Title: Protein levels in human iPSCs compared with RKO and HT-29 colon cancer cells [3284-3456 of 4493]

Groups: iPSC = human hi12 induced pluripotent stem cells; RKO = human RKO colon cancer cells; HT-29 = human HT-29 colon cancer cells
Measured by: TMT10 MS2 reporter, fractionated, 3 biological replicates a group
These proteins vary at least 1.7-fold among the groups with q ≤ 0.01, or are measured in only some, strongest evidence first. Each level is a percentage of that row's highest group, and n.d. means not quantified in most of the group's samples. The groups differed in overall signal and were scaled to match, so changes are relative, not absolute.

SLC25A1: iPSC = 83, RKO = 47, HT-29 = 100; OSBPL3: iPSC = 54, RKO = 100, HT-29 = 100; VDAC1: iPSC = 100, RKO = 79, HT-29 = 49; GPSM1: iPSC = 100, RKO = 90, HT-29 = 47; KCTD10: iPSC = 56, RKO = 100, HT-29 = 42; RBM4: iPSC = 100, RKO = 54, HT-29 = 59; PPP1R21: iPSC = 100, RKO = 47, HT-29 = 76; HADHA: iPSC = 54, RKO = 100, HT-29 = 74; PSEN1: iPSC = 100, RKO = 97, HT-29 = 36; MTA2: iPSC = 53, RKO = 100, HT-29 = 83; ARFGEF1: iPSC = 100, RKO = 51, HT-29 = 53; ZDHHC17: iPSC = 81, RKO = 100, HT-29 = 40; B3GALT6: iPSC = 56, RKO = 45, HT-29 = 100; BCR: iPSC = 100, RKO = 54, HT-29 = 62; NENF: iPSC = 38, RKO = 100, HT-29 = 47; CTDSP1/CTDSPL: iPSC = 30, RKO = 100, HT-29 = 53; NUCKS1: iPSC = 100, RKO = 50, HT-29 = 48; STXBP1: iPSC = 55, RKO = 100, HT-29 = 58; PAXIP1: iPSC = 89, RKO = 41, HT-29 = 100; TEAD1/TEAD4/TEAD3: iPSC = 100, RKO = 48, HT-29 = 95; MNT: iPSC = 79, RKO = 42, HT-29 = 100; SEPTIN5: iPSC = 99, RKO = 100, HT-29 = 34; STX3: iPSC = 49, RKO = 68, HT-29 = 100; RNF114: iPSC = 100, RKO = 50, HT-29 = 67; BRPF1: iPSC = 71, RKO = 100, HT-29 = 51.
NAMPT: iPSC = 55, RKO = 100, HT-29 = 90; ARL6IP6: iPSC = 100, RKO = 43, HT-29 = 64; DDX49: iPSC = 62, RKO = 100, HT-29 = 40; GTF2A2: iPSC = 90, RKO = 100, HT-29 = 42; CEP76: iPSC = 76, RKO = 44, HT-29 = 100; METTL15: iPSC = 73, RKO = 40, HT-29 = 100; TMEM165: iPSC = 98, RKO = 37, HT-29 = 100; MDH2: iPSC = 58, RKO = 55, HT-29 = 100; GPC1: iPSC = 46, RKO = 100, HT-29 = 55; PLEKHG2: iPSC = 100, RKO = 67, HT-29 = 31; RSBN1L: iPSC = 51, RKO = 66, HT-29 = 100; DGLUCY: iPSC = 63, RKO = 100, HT-29 = 47; GNL1: iPSC = 53, RKO = 100, HT-29 = 66; ITPKC: iPSC = 67, RKO = 46, HT-29 = 100; RMI2: iPSC = 100, RKO = 40, HT-29 = 73; ARID2: iPSC = 64, RKO = 100, HT-29 = 55; PLPBP: iPSC = 71, RKO = 100, HT-29 = 50; ZNF202: iPSC = 100, RKO = 41, HT-29 = 80; C1orf43: iPSC = 93, RKO = 35, HT-29 = 100; NUCB1: iPSC = 100, RKO = 48, HT-29 = 59; HM13: iPSC = 52, RKO = 85, HT-29 = 100; PLCH1: iPSC = 100, RKO = 41, HT-29 = 69; ANKMY2: iPSC = 52, RKO = 100, HT-29 = 49; SSX2IP: iPSC = 63, RKO = 100, HT-29 = 40; NSF: iPSC = 55, RKO = 85, HT-29 = 100.
RUFY2: iPSC = 43, RKO = 100, HT-29 = 54; MCAT: iPSC = 42, RKO = 100, HT-29 = 58; SMARCB1: iPSC = 100, RKO = 51, HT-29 = 62; WBP4: iPSC = 77, RKO = 50, HT-29 = 100; SLC3A2: iPSC = 90, RKO = 100, HT-29 = 53; PHKA2: iPSC = 67, RKO = 31, HT-29 = 100; ISY1: iPSC = 52, RKO = 100, HT-29 = 91; UBE2V1: iPSC = 56, RKO = 54, HT-29 = 100; ERGIC3: iPSC = 54, RKO = 88, HT-29 = 100; VEZT: iPSC = 63, RKO = 100, HT-29 = 46; PAK1: iPSC = 78, RKO = 50, HT-29 = 100; NUB1: iPSC = 46, RKO = 100, HT-29 = 87; ABCC1: iPSC = 52, RKO = 100, HT-29 = 65; CTIF: iPSC = 67, RKO = 100, HT-29 = 42; RAB9A: iPSC = 100, RKO = 44, HT-29 = 49; OPA1: iPSC = 55, RKO = 100, HT-29 = 90; SYN1: iPSC = 100, RKO = 45, HT-29 = 52; DGUOK: iPSC = 55, RKO = 100, HT-29 = 41; CDC45: iPSC = 51, RKO = 90, HT-29 = 100; HSPE1: iPSC = 49, RKO = 100, HT-29 = 47; LCMT2: iPSC = 86, RKO = 45, HT-29 = 100; RABL6: iPSC = 47, RKO = 100, HT-29 = 70; METTL14: iPSC = 92, RKO = 100, HT-29 = 52; WDHD1: iPSC = 100, RKO = 75, HT-29 = 55; ITPR2: iPSC = 100, RKO = 72, HT-29 = 53.
OPTN: iPSC = 55, RKO = 100, HT-29 = 55; MAK16: iPSC = 100, RKO = 86, HT-29 = 47; CIRBP: iPSC = 100, RKO = 60, HT-29 = 52; RAP2B: iPSC = 47, RKO = 100, HT-29 = 75; TRAPPC13: iPSC = 100, RKO = 49, HT-29 = 81; SLC26A6: iPSC = 80, RKO = 100, HT-29 = 39; POMK: iPSC = 100, RKO = 88, HT-29 = 35; CDK9: iPSC = 53, RKO = 100, HT-29 = 51; DPH5: iPSC = 92, RKO = 100, HT-29 = 47; HIRA: iPSC = 69, RKO = 41, HT-29 = 100; ETFDH: iPSC = 54, RKO = 100, HT-29 = 51; CSNK1A1/CSNK1A1L: iPSC = 51, RKO = 100, HT-29 = 56; PTGR1: iPSC = 51, RKO = 78, HT-29 = 100; DIS3L2: iPSC = 56, RKO = 100, HT-29 = 55; QTRT1: iPSC = 89, RKO = 100, HT-29 = 44; SRSF11: iPSC = 100, RKO = 52, HT-29 = 90; CCNL1: iPSC = 56, RKO = 100, HT-29 = 37; FDPS: iPSC = 100, RKO = 52, HT-29 = 54; OSBPL1A: iPSC = 100, RKO = 76, HT-29 = 53; ECT2: iPSC = 86, RKO = 55, HT-29 = 100; PYGO2: iPSC = 100, RKO = 35, HT-29 = 99; PAICS: iPSC = 88, RKO = 54, HT-29 = 100; METTL21A: iPSC = 47, RKO = 100, HT-29 = 37; KNSTRN: iPSC = 100, RKO = 53, HT-29 = 77; AGTPBP1: iPSC = 100, RKO = 57, HT-29 = 52.
SEC24A: iPSC = 100, RKO = 90, HT-29 = 40; TIMM44: iPSC = 100, RKO = 56, HT-29 = 54; NIPSNAP1: iPSC = 100, RKO = 52, HT-29 = 85; AGPAT4: iPSC = 100, RKO = 36, HT-29 = 96; POLI: iPSC = 100, RKO = 42, HT-29 = 44; AAMDC: iPSC = 92, RKO = 50, HT-29 = 100; RNF2: iPSC = 89, RKO = 46, HT-29 = 100; GOLGB1: iPSC = 59, RKO = 56, HT-29 = 100; PAPOLG: iPSC = 100, RKO = 78, HT-29 = 51; WDR33: iPSC = 100, RKO = 67, HT-29 = 53; WDR13: iPSC = 47, RKO = 42, HT-29 = 100; LIPT2: iPSC = 100, RKO = 37, HT-29 = 37; PREB: iPSC = 100, RKO = 51, HT-29 = 72; CDK16: iPSC = 50, RKO = 43, HT-29 = 100; RASA3: iPSC = 55, RKO = 76, HT-29 = 100; ALG5: iPSC = 52, RKO = 94, HT-29 = 100; PMAIP1: iPSC = 100, RKO = 43, HT-29 = 53; ANKS1A: iPSC = 68, RKO = 53, HT-29 = 100; RAF1: iPSC = 100, RKO = 56, HT-29 = 52; DHX29: iPSC = 100, RKO = 81, HT-29 = 55; MEX3A: iPSC = 100, RKO = 49, HT-29 = 47; TGFB1I1: iPSC = 38, RKO = 99, HT-29 = 100; COL1A1: iPSC = 100, RKO = 45, HT-29 = 44; RCOR1: iPSC = 45, RKO = 100, HT-29 = 68; DCTN5: iPSC = 78, RKO = 100, HT-29 = 52.
RBM3: iPSC = 55, RKO = 53, HT-29 = 100; JMJD6: iPSC = 45, RKO = 83, HT-29 = 100; ITCH: iPSC = 48, RKO = 100, HT-29 = 88; ACACA: iPSC = 96, RKO = 53, HT-29 = 100; PALD1: iPSC = 100, RKO = 65, HT-29 = 53; GNB1: iPSC = 100, RKO = 53, HT-29 = 77; E2F4: iPSC = 53, RKO = 100, HT-29 = 45; ARPC5: iPSC = 50, RKO = 61, HT-29 = 100; SAP30L: iPSC = 66, RKO = 36, HT-29 = 100; FANCI: iPSC = 80, RKO = 100, HT-29 = 45; BRCA2: iPSC = 83, RKO = 47, HT-29 = 100; H2AC18/H2AC20: iPSC = 61, RKO = 39, HT-29 = 100; SYNCRIP: iPSC = 83, RKO = 56, HT-29 = 100; COX6C: iPSC = 50, RKO = 100, HT-29 = 82; ZNF143: iPSC = 100, RKO = 50, HT-29 = 68; EI24: iPSC = 70, RKO = 37, HT-29 = 100; FHIP2B: iPSC = 48, RKO = 100, HT-29 = 37; LDHB: iPSC = 54, RKO = 100, HT-29 = 57; MRRF: iPSC = 53, RKO = 84, HT-29 = 100; NAA25: iPSC = 84, RKO = 100, HT-29 = 52; RFFL: iPSC = 36, RKO = 42, HT-29 = 100; MAP2K7: iPSC = 100, RKO = 68, HT-29 = 45; KIF11: iPSC = 100, RKO = 59, HT-29 = 56; UBL7: iPSC = 100, RKO = 52, HT-29 = 76; REEP5: iPSC = 54, RKO = 100, HT-29 = 54.
COX17: iPSC = 59, RKO = 100, HT-29 = 40; SLC25A25: iPSC = 50, RKO = 100, HT-29 = 52; DCAF13: iPSC = 87, RKO = 100, HT-29 = 52; FAM204A: iPSC = 45, RKO = 100, HT-29 = 72; PRKAG1: iPSC = 49, RKO = 100, HT-29 = 35; RO60: iPSC = 81, RKO = 100, HT-29 = 55; PREPL: iPSC = 53, RKO = 100, HT-29 = 81; KLHL8: iPSC = 44, RKO = 80, HT-29 = 100; ABCD4: iPSC = 100, RKO = 42, HT-29 = 54; EML4: iPSC = 58, RKO = 54, HT-29 = 100; STAT5A: iPSC = 100, RKO = 63, HT-29 = 52; KAT7: iPSC = 100, RKO = 54, HT-29 = 53; CDKN2AIPNL: iPSC = 100, RKO = 49, HT-29 = 48; MARK2: iPSC = 63, RKO = 53, HT-29 = 100; DNM2: iPSC = 56, RKO = 58, HT-29 = 100; ARL3: iPSC = 100, RKO = 55, HT-29 = 84; UPF3B: iPSC = 94, RKO = 55, HT-29 = 100; YAF2: iPSC = 28, RKO = 64, HT-29 = 100; FAM118B: iPSC = 100, RKO = 51, HT-29 = 94; MARF1: iPSC = 51, RKO = 100, HT-29 = 76; DPY30: iPSC = 70, RKO = 44, HT-29 = 100; TRNT1: iPSC = 62, RKO = 100, HT-29 = 56; PAFAH1B3: iPSC = 71, RKO = 52, HT-29 = 100.